## Bile acids and fatty acids (reversed-phase negative mode) in mouse cecal contents across three strains, chow or high-fat diet, and antibiotic treatment

Cecal contents were collected from three mouse strains (C57BL/6J, 129S1/SvImJ, 129S6/SvEvTac) on chow or a 60%-fat diet, with high-fat groups given placebo, vancomycin or metronidazole in drinking water. Gut bacteria deconjugate taurine-linked bile acids secreted by the liver and convert primary bile acids into secondary ones such as deoxycholic acid, so antibiotics that deplete these bacteria change the bile acid pool. Free fatty acids and their oxygenated products in the cecum reflect both diet and microbial activity.

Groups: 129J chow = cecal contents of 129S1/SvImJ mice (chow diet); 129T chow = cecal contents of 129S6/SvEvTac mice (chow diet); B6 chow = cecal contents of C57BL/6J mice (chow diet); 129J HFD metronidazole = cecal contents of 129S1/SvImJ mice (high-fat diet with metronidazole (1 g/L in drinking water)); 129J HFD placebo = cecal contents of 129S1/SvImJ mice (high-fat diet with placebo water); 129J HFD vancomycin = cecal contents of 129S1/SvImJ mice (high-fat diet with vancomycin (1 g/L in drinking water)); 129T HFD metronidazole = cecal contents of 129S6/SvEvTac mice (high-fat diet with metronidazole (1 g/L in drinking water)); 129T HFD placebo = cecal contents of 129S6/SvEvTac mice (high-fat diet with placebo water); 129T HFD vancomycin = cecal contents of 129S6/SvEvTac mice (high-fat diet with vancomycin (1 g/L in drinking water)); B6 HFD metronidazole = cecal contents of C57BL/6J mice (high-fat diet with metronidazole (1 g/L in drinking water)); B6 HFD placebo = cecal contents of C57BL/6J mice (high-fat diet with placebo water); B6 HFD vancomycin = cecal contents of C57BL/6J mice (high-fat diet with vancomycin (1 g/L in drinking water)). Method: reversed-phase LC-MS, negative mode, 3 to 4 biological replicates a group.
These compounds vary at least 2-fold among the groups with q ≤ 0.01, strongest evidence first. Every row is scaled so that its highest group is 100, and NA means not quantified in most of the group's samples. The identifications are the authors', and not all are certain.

Metabolite,129J chow,129T chow,B6 chow,129J HFD metronidazole,129J HFD placebo,129J HFD vancomycin,129T HFD metronidazole,129T HFD placebo,129T HFD vancomycin,B6 HFD metronidazole,B6 HFD placebo,B6 HFD vancomycin
Deoxycholic acid,58,45,32,<1,40,<1,<1,100,<1,<1,78,<1
Cholic acid,30,21,6,17,80,<1,32,69,<1,31,100,<1
beta-Muricholic acid,74,28,36,2,38,<1,4,72,<1,2,100,<1
Tauro-beta-muricholic acid,2,<1,<1,73,55,40,39,19,46,73,23,100
EPA,75,100,57,3,5,3,5,5,5,8,20,6
Docosapentaenoic acid,61,100,71,5,20,3,7,14,6,17,77,12
Taurochenodeoxycholic acid,2,2,<1,31,18,13,16,11,21,100,11,66
DHA,58,100,64,11,15,5,14,20,14,31,68,27
Taurohyodeoxycholic acid or Tauroursodeoxycholic acid,10,3,<1,93,100,31,55,65,54,95,48,84
Adrenic acid,28,35,27,10,34,6,14,21,15,37,100,32
5-HETE,92,80,65,10,49,12,12,33,24,19,100,43
Arachidonic acid,27,23,16,17,30,14,26,33,25,51,100,52
Dihomo-gamma-linolenic acid,44,50,30,24,56,11,21,43,23,36,100,29
gamma-Linolenic acid,92,67,41,16,66,7,10,40,20,16,100,9
12(S)-HETE,62,46,34,10,32,19,26,41,24,27,100,26
15(S)-HETE,56,53,41,15,35,22,26,38,32,32,100,30
Linoleic acid,81,63,48,29,88,16,25,56,35,34,100,26
Myristic acid,87,56,53,31,100,21,27,60,34,30,92,24
Oleic acid,70,51,47,36,92,26,33,63,41,46,100,40

Deoxycholic acid, a secondary bile acid made by gut bacteria, is not detected in any vancomycin- or metronidazole-treated group, while it is readily measured in placebo and chow mice. Taurine-conjugated bile acids such as tauro-beta-muricholic acid are near zero on chow and much higher on the high-fat diet, consistent with altered bacterial deconjugation. The omega-3 fatty acid EPA is highest in chow-fed mice, which likely reflects dietary content. The values appear to be normalized to the same total in every sample, so they likely reflect relative shares within this panel rather than absolute amounts.